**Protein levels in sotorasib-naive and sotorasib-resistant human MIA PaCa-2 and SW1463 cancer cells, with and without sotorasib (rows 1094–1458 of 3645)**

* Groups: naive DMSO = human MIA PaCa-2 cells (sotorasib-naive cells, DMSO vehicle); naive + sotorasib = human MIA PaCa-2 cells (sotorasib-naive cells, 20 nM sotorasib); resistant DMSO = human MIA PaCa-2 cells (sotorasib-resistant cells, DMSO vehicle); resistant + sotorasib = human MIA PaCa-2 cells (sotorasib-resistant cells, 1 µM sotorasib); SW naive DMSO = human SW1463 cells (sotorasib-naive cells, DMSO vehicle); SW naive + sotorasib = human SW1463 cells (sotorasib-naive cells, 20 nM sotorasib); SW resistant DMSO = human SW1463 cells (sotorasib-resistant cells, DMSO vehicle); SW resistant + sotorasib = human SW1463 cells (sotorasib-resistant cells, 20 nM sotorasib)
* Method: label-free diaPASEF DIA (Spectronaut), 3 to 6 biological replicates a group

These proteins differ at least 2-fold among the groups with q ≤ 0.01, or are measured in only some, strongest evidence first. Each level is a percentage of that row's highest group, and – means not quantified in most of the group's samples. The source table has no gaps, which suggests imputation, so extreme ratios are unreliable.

gene,description,naive DMSO,naive + sotorasib,resistant DMSO,resistant + sotorasib,SW naive DMSO,SW naive + sotorasib,SW resistant DMSO,SW resistant + sotorasib
DIAPH2,Protein diaphanous homolog 2,35,26,30,31,100,58,70,90
RALGAPB,Ral GTPase-activating protein subunit beta,30,42,29,45,98,80,96,100
PPM1F,Protein phosphatase 1F,51,100,56,76,20,22,23,21
HNMT,Histamine N-methyltransferase,24,30,24,27,71,100,65,69
RRBP1,Ribosome-binding protein 1,17,17,20,27,43,100,50,46
GYS1,"Glycogen [starch] synthase, muscle",55,100,52,93,32,23,28,32
MX1,Interferon-induced GTP-binding protein Mx1,13,11,12,12,14,15,26,100
CLN5,Bis(monoacylglycero)phosphate synthase CLN5,29,35,24,41,79,94,100,92
CC2D1A,Coiled-coil and C2 domain-containing protein 1A,24,38,25,41,81,100,87,83
NADSYN1,Glutamine-dependent NAD(+) synthetase,21,35,20,39,100,93,84,99
ZNHIT6,Box C/D snoRNA protein 1,100,50,94,44,32,24,26,24
DNTTIP2,Deoxynucleotidyltransferase terminal-interacting protein 2,100,49,87,40,23,27,23,22
NUP93,Nuclear pore complex protein Nup93,100,70,100,70,39,36,36,41
CMAS,N-acylneuraminate cytidylyltransferase,32,40,33,38,93,77,75,100
TUBA1C,Tubulin alpha-1C chain,100,84,89,77,22,24,29,33
HMGA2,High mobility group protein HMGI-C,9,6,8,7,13,100,15,14
HELLS,Lymphoid-specific helicase,96,31,100,26,34,23,32,35
TMX2,Thioredoxin-related transmembrane protein 2,37,27,37,28,89,88,80,100
NLRP6,"NACHT, LRR and PYD domains-containing protein 6",24,24,23,24,89,91,55,100
CD46,Membrane cofactor protein,23,24,23,23,78,100,71,64
MID1IP1,Mid1-interacting protein 1,21,21,19,20,100,45,82,74
AP2A2,AP-2 complex subunit alpha-2,87,91,84,100,35,38,36,36
CPT1A,"Carnitine O-palmitoyltransferase 1, liver isoform",26,30,23,28,67,65,85,100
SLC2A12,"Solute carrier family 2, facilitated glucose transporter member 12",38,83,24,100,14,24,21,13
PHLDB2,Pleckstrin homology-like domain family B member 2,70,27,100,36,18,21,21,18
MT1E,Metallothionein-1E,70,100,71,87,8,12,9,8
EPHX1,Epoxide hydrolase 1,45,62,44,100,36,23,34,35
YES1,Tyrosine-protein kinase Yes,100,90,84,79,30,30,31,37
NBEAL2,Neurobeachin-like protein 2,31,34,29,33,92,64,100,98
MYBBP1A,Myb-binding protein 1A,87,70,100,54,22,21,20,22
MYCBP2,RCR-type E3 ubiquitin transferase,31,36,30,33,99,74,91,100
SLC43A1,Large neutral amino acids transporter small subunit 3,23,24,23,20,100,52,66,83
SOWAHA,Ankyrin repeat domain-containing protein SOWAHA,12,16,10,11,39,70,100,99
LZTFL1,Leucine zipper transcription factor-like protein 1,18,28,22,31,74,100,78,92
PRPF4,U4/U6 small nuclear ribonucleoprotein Prp4,100,48,95,49,30,33,26,28
TMEM102,Transmembrane protein 102,33,26,36,29,100,76,93,91
MEP1A,Meprin A subunit alpha,21,17,21,18,73,100,27,35
PODXL,Podocalyxin,100,28,98,25,12,12,14,13
GSDME,Gasdermin-E,12,28,13,100,10,17,14,10
NDFIP2,Nedd4 family interacting protein 2,27,21,20,21,44,71,54,100
HSD3B7,3 beta-hydroxysteroid dehydrogenase type 7,10,50,11,100,6,5,4,6
HIP1,Huntingtin-interacting protein 1,89,100,72,85,24,30,28,26
GATAD2A,Transcriptional repressor p66-alpha,94,53,100,36,28,23,33,27
PLAAT3,Phospholipase A and acyltransferase 3,19,25,17,26,85,43,100,79
DHRS3,Short-chain dehydrogenase/reductase 3,21,25,25,35,62,84,73,100
FOSL2,Fos-related antigen 2,56,27,100,39,21,18,18,21
ANKFY1,Rabankyrin-5,76,86,74,100,36,37,32,38
FMNL2,Formin-like protein 2,95,48,100,64,25,21,24,25
NSA2,Ribosome biogenesis protein NSA2 homolog,95,80,100,71,20,12,25,24
SETD3,Actin-histidine N-methyltransferase,39,40,35,36,100,65,80,79
IRAK4,Interleukin-1 receptor-associated kinase 4,32,24,30,24,100,82,100,98
PRPF3,U4/U6 small nuclear ribonucleoprotein Prp3,82,44,100,43,30,23,26,24
AGTRAP,Type-1 angiotensin II receptor-associated protein,88,88,75,100,38,22,26,34
CDCA5,Sororin,43,14,100,9,14,10,17,11
KIF13B,Kinesin-like protein KIF13B,31,42,30,44,82,78,83,100
MINDY1,Ubiquitin carboxyl-terminal hydrolase MINDY-1,17,48,15,46,62,100,50,47
POM121C,Nuclear envelope pore membrane protein POM 121C,93,59,100,56,22,21,24,20
ADPGK,ADP-dependent glucokinase,65,64,73,100,31,24,25,29
BCAT2,"Branched-chain-amino-acid aminotransferase, mitochondrial",47,62,55,100,13,76,12,12
PPP1R7,Protein phosphatase 1 regulatory subunit 7,10,18,9,19,25,100,25,28
C6orf120,UPF0669 protein C6orf120,89,100,55,85,22,22,17,16
MAN2C1,Alpha-mannosidase 2C1,24,39,23,38,88,63,100,94
C9orf40,Uncharacterized protein C9orf40,72,64,100,18,7,14,19,6
B3GALT5,"Beta-1,3-galactosyltransferase 5",15,16,15,14,100,55,32,38
NUSAP1,Nucleolar and spindle-associated protein 1,64,29,100,27,22,22,24,24
WWOX,WW domain-containing oxidoreductase,29,26,28,34,74,75,65,100
QSER1,Glutamine and serine rich 1,100,41,81,34,28,25,31,27
SNX17,Sorting nexin-17,70,78,74,100,34,36,30,38
PCLAF,PCNA-associated factor,73,22,100,20,22,20,21,25
CLDN7,Claudin-7,13,19,14,20,78,51,100,71
FOXP1,Forkhead box protein P1,20,23,21,33,100,52,75,95
RBMX,"RNA-binding motif protein, X chromosome",80,59,100,66,22,28,22,18
PCDH1,Protocadherin-1,23,20,21,20,37,85,100,89
SLC9A7,Sodium/hydrogen exchanger 7,34,55,34,100,21,23,23,17
RPL6,Large ribosomal subunit protein eL6,100,74,77,63,25,13,21,24
NOL9,Polynucleotide 5'-hydroxyl-kinase NOL9,95,83,100,81,32,24,26,29
ALAS1,"5-aminolevulinate synthase, non-specific, mitochondrial",91,33,100,45,18,19,19,18
ATP2C2,Calcium-transporting ATPase type 2C member 2,28,26,26,24,88,64,59,100
RPL39/RPL39P5,Large ribosomal subunit protein eL39,96,96,100,72,19,8,42,28
MISP3,Uncharacterized protein MISP3,25,37,24,32,77,100,81,85
NHSL3,NHS-like protein 3,35,32,37,32,90,83,100,91
CKAP4,Cytoskeleton-associated protein 4,40,45,58,100,24,49,16,17
TIMM17A,Mitochondrial import inner membrane translocase subunit Tim17-A,96,38,100,35,23,19,24,25
GOLM1,Golgi membrane protein 1,35,26,36,35,63,82,100,73
ADI1,Acireductone dioxygenase,67,100,53,92,21,38,23,18
WDR91,WD repeat-containing protein 91,73,100,75,84,31,34,25,26
HKDC1,Hexokinase HKDC1,18,18,19,18,66,53,100,80
ACOT9,"Acyl-coenzyme A thioesterase 9, mitochondrial",63,58,69,100,19,18,22,24
RPL36,Large ribosomal subunit protein eL36,97,77,100,44,20,20,21,26
TCF25,Ribosome quality control complex subunit TCF25,44,80,49,100,25,27,27,27
MRS2,"Magnesium transporter MRS2 homolog, mitochondrial",60,55,82,100,17,16,16,16
EIF2A,Eukaryotic translation initiation factor 2A,47,37,40,29,100,99,84,85
SORBS1,Sorbin and SH3 domain-containing protein 1,24,21,25,22,36,52,100,52
PNMA1,Paraneoplastic antigen Ma1,75,55,100,50,23,43,27,20
APPL2,DCC-interacting protein 13-beta,30,34,29,33,78,74,92,100
SCD5,Stearoyl-CoA desaturase 5,46,68,53,100,18,19,17,22
GSR,"Glutathione reductase, mitochondrial",7,7,6,11,10,100,17,12
TOM1L1,TOM1-like protein 1,25,34,26,32,99,81,100,86
KDF1,Keratinocyte differentiation factor 1,15,24,16,24,100,48,54,74
DNAJC30,"DnaJ homolog subfamily C member 30, mitochondrial",68,76,79,100,24,19,22,25
CHLSN,Protein cholesin,99,56,100,48,36,19,32,33
TRIP6,Thyroid receptor-interacting protein 6,94,100,87,80,19,19,30,24
STX8,Syntaxin-8,85,72,80,100,26,27,28,25
HOOK2,Protein Hook homolog 2,30,31,28,37,100,73,93,88
NOS1AP,Carboxyl-terminal PDZ ligand of neuronal nitric oxide synthase protein,74,67,73,100,26,28,28,33
SLC9A6,Sodium/hydrogen exchanger 6,75,100,62,81,34,25,28,26
PYGL,"Glycogen phosphorylase, liver form",63,100,57,73,20,19,34,42
MBD4,Methyl-CpG-binding domain protein 4,88,49,100,48,28,38,29,25
CHAF1B,Chromatin assembly factor 1 subunit B,88,37,100,35,30,28,30,30
ASMTL,Probable bifunctional dTTP/UTP pyrophosphatase/methyltransferase protein,70,95,66,100,29,28,29,27
MGAT4A,"Alpha-1,3-mannosyl-glycoprotein 4-beta-N-acetylglucosaminyltransferase A",18,28,17,30,76,66,61,100
DHRS7,Dehydrogenase/reductase SDR family member 7,28,40,26,68,80,74,100,83
KIF20B,Kinesin-like protein KIF20B,86,31,100,29,29,29,28,29
TRNT1,"CCA tRNA nucleotidyltransferase 1, mitochondrial",39,39,41,46,88,77,89,100
RPL18A,Large ribosomal subunit protein eL20,98,77,100,60,22,14,21,22
ZNF512B,Zinc finger protein 512B,52,78,47,100,17,24,16,18
SLC37A4,Glucose-6-phosphate exchanger SLC37A4,32,31,30,29,89,68,86,100
OTUD6B,Deubiquitinase OTUD6B,39,31,30,24,85,66,100,97
PLXNB1,Plexin-B1,35,24,35,27,68,53,65,100
KIDINS220,Kinase D-interacting substrate of 220 kDa,63,59,70,100,30,29,28,34
TM7SF2,Delta(14)-sterol reductase TM7SF2,11,58,15,100,20,25,18,20
GPRIN1,G protein-regulated inducer of neurite outgrowth 1,80,41,100,39,26,28,27,22
RAB27A,Ras-related protein Rab-27A,71,77,60,100,27,18,19,29
SYNJ2,Synaptojanin-2,36,31,35,28,100,74,88,93
WNK2,Serine/threonine-protein kinase WNK2,43,34,41,35,99,97,100,86
DDX41,Probable ATP-dependent RNA helicase DDX41,100,76,98,64,39,26,38,36
PINX1,PIN2/TERF1-interacting telomerase inhibitor 1,78,32,100,25,20,17,20,16
NOS3,Nitric oxide synthase 3,23,32,23,34,34,38,58,100
COL18A1,Collagen alpha-1(XVIII) chain,15,27,16,100,10,11,10,8
MTERF1,"Transcription termination factor 1, mitochondrial",100,76,98,61,12,21,17,12
SEC24D,Protein transport protein Sec24D,25,38,28,47,100,93,81,85
BRI3,Membrane protein BRI3,32,77,53,100,11,21,17,32
OSBP,Oxysterol-binding protein 1,36,40,36,41,100,93,77,83
DCAF11,DDB1- and CUL4-associated factor 11,20,32,21,27,100,78,62,79
ATP13A2,Polyamine-transporting ATPase 13A2,20,25,22,27,45,39,76,100
SMIM20,Small integral membrane protein 20,16,13,22,22,100,59,92,97
DECR2,"Peroxisomal 2,4-dienoyl-CoA reductase [(3E)-enoyl-CoA-producing]",33,59,41,100,25,24,22,25
PABPC4,Polyadenylate-binding protein 4,100,75,93,57,32,31,33,29
SH3BGRL3,SH3 domain-binding glutamic acid-rich-like protein 3,8,10,8,12,18,100,22,24
PCK1,"Phosphoenolpyruvate carboxykinase, cytosolic [GTP]",26,28,25,30,51,84,62,100
KLK11,Kallikrein-11,13,24,12,24,55,100,96,68
OCIAD2,OCIA domain-containing protein 2,23,34,31,53,53,81,100,100
INCENP,Inner centromere protein,78,30,100,25,27,26,30,30
SGTB,Small glutamine-rich tetratricopeptide repeat-containing protein beta,26,38,22,100,17,18,19,13
FOCAD,Focadhesin,33,34,31,34,92,63,90,100
XPNPEP1,Xaa-Pro aminopeptidase 1,26,36,23,36,100,77,88,91
LIMS2,LIM and senescent cell antigen-like-containing domain protein 2,26,83,30,100,33,25,26,28
TAPBPL,Tapasin-related protein,24,28,23,65,95,70,82,100
NUDCD1,NudC domain-containing protein 1,34,33,29,30,88,96,100,97
FKBP10,Peptidyl-prolyl cis-trans isomerase FKBP10,63,79,77,100,17,29,20,18
FIS1,Mitochondrial fission 1 protein,15,26,27,45,50,100,59,38
ZNF281,Zinc finger protein 281,90,54,100,50,31,28,26,24
TYW3,tRNA wybutosine-synthesizing protein 3 homolog,94,100,79,70,36,35,28,28
HLA-A,"HLA class I histocompatibility antigen, A alpha chain",32,38,36,46,64,80,74,100
NUDT7,Peroxisomal coenzyme A diphosphatase NUDT7,9,12,10,13,100,49,26,90
ARID1B,AT-rich interactive domain-containing protein 1B,39,28,38,34,100,92,77,89
LRBA,LPS responsive beige-like anchor protein,29,50,32,47,100,88,89,92
SEMA3C,Semaphorin-3C,23,53,35,100,13,18,14,13
CYB5A,Cytochrome b5,23,28,20,41,100,40,64,79
RAB8B,Ras-related protein Rab-8B,44,75,48,100,22,21,18,27
SRGN,Serglycin,100,50,87,14,8,12,10,8
RIPOR1,Rho family-interacting cell polarization regulator 1,100,85,96,67,20,24,24,24
SHARPIN,Sharpin,17,29,23,33,58,100,79,62
TAOK3,Serine/threonine-protein kinase TAO3,35,38,33,42,100,77,76,96
MECP2,Methyl-CpG-binding protein 2,75,79,100,93,26,39,24,27
AIFM2,Ferroptosis suppressor protein 1,51,33,40,23,75,67,100,98
IMPACT,Protein IMPACT,41,100,37,96,19,25,21,22
TXNRD3,Thioredoxin reductase 3,27,82,33,100,28,25,24,29
PIP5K1A,Phosphatidylinositol 4-phosphate 5-kinase type-1 alpha,100,53,93,66,36,25,26,27
IKZF2,Zinc finger protein Helios,17,34,22,100,17,22,17,14
MAPRE2,Microtubule-associated protein RP/EB family member 2,23,25,24,27,96,73,78,100
TCEAL5/TCEAL3,Transcription elongation factor A protein-like 5,12,38,12,100,10,11,10,9
RNF123,E3 ubiquitin-protein ligase RNF123,25,41,27,45,82,79,94,100
PPP3R1,Calcineurin subunit B type 1,19,24,22,21,55,37,100,48
NOM1,Nucleolar MIF4G domain-containing protein 1,100,65,98,47,22,20,21,22
TMTC3,Protein O-mannosyl-transferase TMTC3,59,70,67,100,23,21,23,22
MGAT1,"Alpha-1,3-mannosyl-glycoprotein 2-beta-N-acetylglucosaminyltransferase",78,62,100,96,31,20,31,29
RIDA,2-iminobutanoate/2-iminopropanoate deaminase,12,15,14,18,26,100,31,31
CALB2,Calretinin,74,56,100,20,10,10,10,10
SNIP1,Smad nuclear-interacting protein 1,90,71,100,56,32,19,33,34
AURKB,Aurora kinase B,84,29,100,22,29,21,28,26
NKIRAS2,NF-kappa-B inhibitor-interacting Ras-like protein 2,34,45,36,48,86,100,98,86
HPS5,BLOC-2 complex member HPS5,31,67,35,100,24,28,23,26
ME1,NADP-dependent malic enzyme,20,24,21,27,96,100,61,65
CDKN2C,Cyclin-dependent kinase 4 inhibitor C,14,76,13,100,12,16,10,11
BAZ1B,Tyrosine-protein kinase BAZ1B,100,59,97,49,30,23,29,29
RPL32,Large ribosomal subunit protein eL32,100,78,81,40,18,14,24,28
ZNF579,Zinc finger protein 579,60,68,96,100,24,23,25,28
LAS1L,Ribosomal biogenesis protein LAS1L,100,71,89,76,28,30,25,25
BSPRY,B box and SPRY domain-containing protein,25,29,25,35,95,46,71,100
BIRC5,Baculoviral IAP repeat-containing protein 5,72,19,100,19,33,28,43,29
AGPAT3,1-acyl-sn-glycerol-3-phosphate acyltransferase gamma,25,36,27,43,66,72,77,100
SLC23A2,Solute carrier family 23 member 2,91,69,92,100,25,27,24,25
MIB2,E3 ubiquitin-protein ligase MIB2,46,80,44,100,36,40,24,32
DDI2,Protein DDI1 homolog 2,29,27,27,21,66,100,61,56
MPG,DNA-3-methyladenine glycosylase,100,66,100,82,28,33,32,32
YIF1B,Protein YIF1B,57,80,76,100,18,27,20,29
PRKCD,Protein kinase C delta type,22,22,24,23,81,64,86,100
RRAS,Ras-related protein R-Ras,42,48,49,100,15,19,26,27
TGFB1,Transforming growth factor beta-1 proprotein,23,23,24,25,78,36,100,90
OSBPL10,Oxysterol-binding protein-related protein 10,32,29,32,32,82,64,92,100
PAK1,Serine/threonine-protein kinase PAK 1,30,34,27,38,64,100,77,77
ASPM,Abnormal spindle-like microcephaly-associated protein,70,34,100,30,22,30,26,21
TMEM59,Transmembrane protein 59,24,38,26,30,49,81,61,100
POLE,DNA polymerase epsilon catalytic subunit A,100,49,88,29,38,26,31,33
EPS8L2,Epidermal growth factor receptor kinase substrate 8-like protein 2,17,43,26,55,69,72,100,86
DPP7,Dipeptidyl peptidase 2,11,14,13,19,19,100,23,23
CENPM,Centromere protein M,67,27,100,30,32,13,17,22
VDR,Vitamin D3 receptor,23,25,23,26,88,83,100,80
ATL3,Atlastin-3,75,82,83,100,36,34,46,47
SYT7,Synaptotagmin-7,26,25,21,26,61,45,77,100
SMPD3,Sphingomyelin phosphodiesterase 3,40,24,33,23,74,65,100,74
RBM4B,RNA-binding protein 4B,100,85,99,80,41,27,37,38
TWF1,Twinfilin-1,36,37,32,36,100,94,90,92
SEPTIN6,Septin-6,44,94,50,100,27,23,20,20
RAB19,Ras-related protein Rab-19,22,17,20,17,57,90,67,100
CMBL,Carboxymethylenebutenolidase homolog,24,29,18,28,100,85,100,86
ABAT,"4-aminobutyrate aminotransferase, mitochondrial",16,14,16,36,25,44,54,100
MLYCD,"Malonyl-CoA decarboxylase, mitochondrial",26,60,32,94,90,91,87,100
LRCH3,DISP complex protein LRCH3,45,89,61,100,19,22,22,20
CDR2L,Cerebellar degeneration-related protein 2-like,39,47,58,100,17,14,17,15
METTL1,tRNA (guanine-N(7)-)-methyltransferase,28,35,27,25,100,82,78,89
KCT2,Keratinocyte-associated transmembrane protein 2,69,71,67,100,22,38,26,29
AHNAK2,Protein AHNAK2,40,55,52,100,21,26,26,22
RPL27A,Large ribosomal subunit protein uL15,100,92,92,62,25,21,20,26
EML4,Echinoderm microtubule-associated protein-like 4,35,43,32,36,100,92,73,73
DDX47,Probable ATP-dependent RNA helicase DDX47,100,65,89,44,30,26,26,30
ZNG1A,Zinc-regulated GTPase metalloprotein activator 1A,26,40,27,36,81,100,90,82
HNRNPH3,Heterogeneous nuclear ribonucleoprotein H3,100,50,72,37,27,20,27,26
PIMREG,Protein PIMREG,46,10,100,14,16,11,10,18
NFYB,Nuclear transcription factor Y subunit beta,9,8,8,8,49,100,33,41
COX14,Cytochrome c oxidase assembly protein COX14,13,22,19,21,87,64,53,100
TMEM104,Transmembrane protein 104,67,81,63,100,19,19,15,17
ABHD3,Phospholipase ABHD3,12,21,16,100,12,15,20,25
TRAFD1,TRAF-type zinc finger domain-containing protein 1,29,81,33,100,21,26,24,21
TYW1,S-adenosyl-L-methionine-dependent tRNA 4-demethylwyosine synthase TYW1,93,86,100,72,35,29,34,35
CPNE7,Copine-7,33,69,56,100,23,21,24,22
SLC35F6,Solute carrier family 35 member F6,59,64,66,100,23,24,26,23
ECH1,"Delta(3,5)-Delta(2,4)-dienoyl-CoA isomerase, mitochondrial",23,35,25,55,11,100,10,11
PLD3,5'-3' exonuclease PLD3,38,69,34,100,17,34,18,21
DNMBP,Dynamin-binding protein,100,66,99,50,27,36,30,28
TPM2,Tropomyosin beta chain,65,100,55,87,26,24,20,22
ISOC2,Isochorismatase domain-containing protein 2,21,33,24,50,68,100,65,74
RIF1,Telomere-associated protein RIF1,92,38,100,30,30,26,30,27
SEZ6L2,Seizure 6-like protein 2,20,70,22,100,11,15,15,15
MLEC,Malectin,26,23,25,31,76,100,64,70
ZCCHC17,Zinc finger CCHC domain-containing protein 17,77,92,90,100,30,28,28,33
SERPINH1,Serpin H1,97,100,92,96,23,24,27,28
PHF1,PHD finger protein 1,82,72,100,97,24,31,23,30
BUD23,18S rRNA (guanine-N(7))-methyltransferase,90,41,100,31,32,27,25,28
KLF5,Krueppel-like factor 5,26,34,25,33,83,78,100,70
SWAP70,Switch-associated protein 70,54,86,52,100,25,23,27,29
CDC73,Parafibromin,96,69,100,72,38,31,32,30
PDIA4,Protein disulfide-isomerase A4,34,32,31,41,96,100,69,81
RPS6,Small ribosomal subunit protein eS6,100,77,99,64,18,19,16,33
TPBG,Trophoblast glycoprotein,19,25,18,26,25,62,58,100
KIF1A,Kinesin-like protein KIF1A,23,43,30,100,19,24,20,19
TNFAIP2,Tumor necrosis factor alpha-induced protein 2,57,100,69,97,27,27,24,22
XPR1,Solute carrier family 53 member 1,44,49,47,100,27,25,25,29
LZIC,Protein LZIC,17,17,15,20,31,100,31,30
FAM107B,Protein FAM107B,21,58,22,100,16,25,19,17
RNASEH1,Ribonuclease H1,100,61,90,49,39,28,28,29
IDI1,Isopentenyl-diphosphate Delta-isomerase 1,36,42,26,37,100,79,69,77
PPP3CA,Protein phosphatase 3 catalytic subunit alpha,27,35,35,31,94,100,92,89
GTF2H4,General transcription factor IIH subunit 4,96,78,100,91,30,20,29,26
TM9SF2,Transmembrane 9 superfamily member 2,31,33,30,39,88,79,77,100
MOCOS,Molybdenum cofactor sulfurase,22,26,20,28,82,37,73,100
ACYP1,Acylphosphatase-1,21,29,24,25,54,100,72,62
RBM14,RNA-binding protein 14,86,63,100,57,30,32,30,27
FBXL6,F-box/LRR-repeat protein 6,34,25,32,20,78,51,100,78
TSR1,Pre-rRNA-processing protein TSR1 homolog,100,55,100,45,39,27,40,37
ASAP1,"Arf-GAP with SH3 domain, ANK repeat and PH domain-containing protein 1",53,90,59,100,33,32,38,35
COG1,Conserved oligomeric Golgi complex subunit 1,35,42,33,42,100,79,93,86
AMZ2,Archaemetzincin-2,56,100,44,60,20,16,23,31
XYLB,Xylulose kinase,27,40,28,36,100,82,92,94
SPTAN1,"Spectrin alpha chain, non-erythrocytic 1",31,28,29,31,84,75,100,86
AP2B1,AP-2 complex subunit beta,96,99,86,100,41,49,44,44
SF3B6,Splicing factor 3B subunit 6,88,60,100,57,37,21,32,34
ABO,Histo-blood group ABO system transferase,29,21,28,25,84,36,100,95
EXOC6,Exocyst complex component 6,36,45,32,36,100,84,83,89
SRSF1,Serine/arginine-rich splicing factor 1,100,54,79,49,31,20,25,30
OTULINL,Inactive ubiquitin thioesterase OTULINL,19,18,18,18,100,38,82,64
USP3,Ubiquitin carboxyl-terminal hydrolase 3,47,25,44,23,100,42,71,80
LRRC41,Leucine-rich repeat-containing protein 41,92,100,74,71,31,28,25,27
TTL,Tubulin--tyrosine ligase,64,100,72,96,36,21,37,36
ZHX2,Zinc fingers and homeoboxes protein 2,31,38,30,33,63,56,100,74
COG4,Conserved oligomeric Golgi complex subunit 4,38,41,35,44,96,100,91,92
UBE2G2,Ubiquitin-conjugating enzyme E2 G2,100,63,89,66,45,14,57,51
MCF2L,Guanine nucleotide exchange factor DBS,46,33,43,38,89,89,80,100
TTC38,Tetratricopeptide repeat protein 38,29,38,29,26,100,84,82,87
FAM3C,Protein FAM3C,35,34,43,51,85,81,100,96
TEX10,Testis-expressed protein 10,83,83,87,100,24,20,25,25
ACAD8,"Isobutyryl-CoA dehydrogenase, mitochondrial",27,36,30,45,76,100,71,80
NLRX1,NLR family member X1,33,62,41,100,14,17,13,16
RPL4,Large ribosomal subunit protein uL4,100,81,92,65,20,19,23,28
ZDHHC7,Palmitoyltransferase ZDHHC7,81,71,100,35,19,13,13,23
ARRB1,Beta-arrestin-1,31,33,28,30,99,100,81,83
AS3MT,Arsenite methyltransferase,30,60,29,100,20,24,19,19
ARFIP2,Arfaptin-2,37,48,36,59,100,89,80,75
TMEM201,Transmembrane protein 201,100,53,91,58,29,25,31,28
MMP14,Matrix metalloproteinase-14,33,18,32,19,51,47,70,100
POLE2,DNA polymerase epsilon subunit 2,95,36,100,15,25,18,28,30
AP1M1,AP-1 complex subunit mu-1,96,100,96,96,43,46,37,46
SLC38A1,Sodium-coupled neutral amino acid symporter 1,71,30,65,30,97,87,91,100
RAB22A,Ras-related protein Rab-22A,17,20,20,29,32,100,31,38
TXNDC15,Thioredoxin domain-containing protein 15,96,66,100,92,32,34,30,39
SRGAP1,SLIT-ROBO Rho GTPase-activating protein 1,86,100,75,85,26,39,29,27
ELAC2,Zinc phosphodiesterase ELAC protein 2,100,67,96,54,48,33,42,41
FNDC3A,Fibronectin type-III domain-containing protein 3A,33,31,33,36,100,74,89,99
TIMMDC1,"Complex I assembly factor TIMMDC1, mitochondrial",84,77,100,82,34,33,26,27
SLC44A1,Choline transporter-like protein 1,26,35,29,41,68,100,70,73
MAFG,Transcription factor MafG,100,15,94,13,27,35,30,35
ZFAND1,AN1-type zinc finger protein 1,29,31,30,31,66,78,100,83
LMNA,Prelamin-A/C,100,73,89,81,27,29,30,31
FAR1,Fatty acyl-CoA reductase 1,100,39,72,25,19,13,21,17
TGFB1I1,Transforming growth factor beta-1-induced transcript 1 protein,26,62,30,100,18,22,17,16
ACSF2,"Medium-chain acyl-CoA ligase ACSF2, mitochondrial",42,100,51,100,24,41,28,34
ECD,Protein ecdysoneless homolog,100,72,87,70,28,22,26,30
RAB3A,Ras-related protein Rab-3A,20,23,14,17,68,56,75,100
NOB1,RNA-binding protein NOB1,96,56,100,39,33,30,32,33
NHLRC3,NHL repeat-containing protein 3,18,18,18,31,41,37,100,82
PALS1,Protein PALS1,38,36,31,45,100,57,82,91
QNG1,Queuosine 5'-phosphate N-glycosylase/hydrolase,31,36,33,41,86,87,81,100
CYP4F12,Cytochrome P450 4F12,40,28,36,32,100,71,99,86
PYROXD1,Pyridine nucleotide-disulfide oxidoreductase domain-containing protein 1,24,17,24,19,98,46,93,100
FXR2,FMR1 autosomal homolog 2,97,79,100,73,42,30,38,42
TMEM259,Membralin,78,82,90,100,31,34,31,34
HEBP2,Heme-binding protein 2,12,20,13,21,32,100,31,37
TMA16,Translation machinery-associated protein 16,100,58,90,50,44,23,46,39
MIPEP,Mitochondrial intermediate peptidase,40,34,41,42,94,58,100,98
RPL13,Large ribosomal subunit protein eL13,100,79,83,60,21,21,23,30
TRAM2,Translocating chain-associated membrane protein 2,54,50,58,100,24,24,24,19
IFIT3,Interferon-induced protein with tetratricopeptide repeats 3,19,68,24,100,16,17,17,14
MOCS2,Molybdopterin synthase catalytic subunit,22,35,19,34,100,94,92,83
DPYD,Dihydropyrimidine dehydrogenase [NADP(+)],34,73,37,100,20,19,15,21
HNRNPH2,Heterogeneous nuclear ribonucleoprotein H2,98,93,87,100,35,34,32,36
VGLL4,Transcription cofactor vestigial-like protein 4,22,29,22,29,57,60,100,59
ARHGAP26,Rho GTPase-activating protein 26,32,29,30,29,89,58,100,73
RILPL2,RILP-like protein 2,79,100,97,51,11,24,15,19
SENP3,Sentrin-specific protease 3,100,79,95,91,29,26,24,27
TIMM22,Mitochondrial import inner membrane translocase subunit Tim22,100,58,94,52,29,15,20,29
SLC38A7,Sodium-coupled neutral amino acid transporter 7,52,56,45,100,19,24,18,27
EFHD2,EF-hand domain-containing protein D2,21,21,27,23,50,100,54,45
KANK1,KN motif and ankyrin repeat domains 1,34,37,34,36,84,100,93,99
RBP2,Retinol-binding protein 2,23,33,23,37,73,98,100,94
MFSD6,Major facilitator superfamily domain-containing protein 6,28,41,36,52,75,91,82,100
TEX264,Testis-expressed protein 264,33,27,29,28,87,50,86,100
PMM2,Phosphomannomutase 2,34,41,29,38,100,90,84,94
KIF2C,Kinesin-like protein KIF2C,100,36,94,24,35,23,37,35
MMADHC,Cobalamin trafficking protein CblD,100,22,64,18,14,20,15,14
PGPEP1,Pyroglutamyl-peptidase 1,16,34,20,30,100,41,92,96
CEP192,Centrosomal protein of 192 kDa,82,58,100,60,27,35,34,31
PRKAR1B,cAMP-dependent protein kinase type I-beta regulatory subunit,62,100,55,94,33,29,39,40
RPL13A,Large ribosomal subunit protein uL13,100,74,86,58,20,16,24,28
CNOT8,CCR4-NOT transcription complex subunit 8,30,27,30,29,100,81,70,89
NDC80,Kinetochore protein NDC80 homolog,97,57,100,45,21,19,23,20
CERS4,Ceramide synthase 4,35,54,29,100,25,49,11,25
CRELD1,protein disulfide-isomerase,16,32,15,23,82,65,83,100
ACOT13,Acyl-coenzyme A thioesterase 13,45,67,51,100,23,29,18,20
LACC1,Purine nucleoside phosphorylase LACC1,20,19,22,19,52,39,100,86
RRP1B,Ribosomal RNA processing protein 1 homolog B,100,59,91,44,27,23,30,28
RBBP8NL,RBBP8 N-terminal-like protein,22,32,20,33,84,100,54,61
NOC3L,Nucleolar complex protein 3 homolog,97,80,100,73,29,23,32,30
HPRT1,Hypoxanthine-guanine phosphoribosyltransferase,83,93,80,100,33,55,32,29
ICA1,Islet cell autoantigen 1,34,25,34,27,73,62,87,100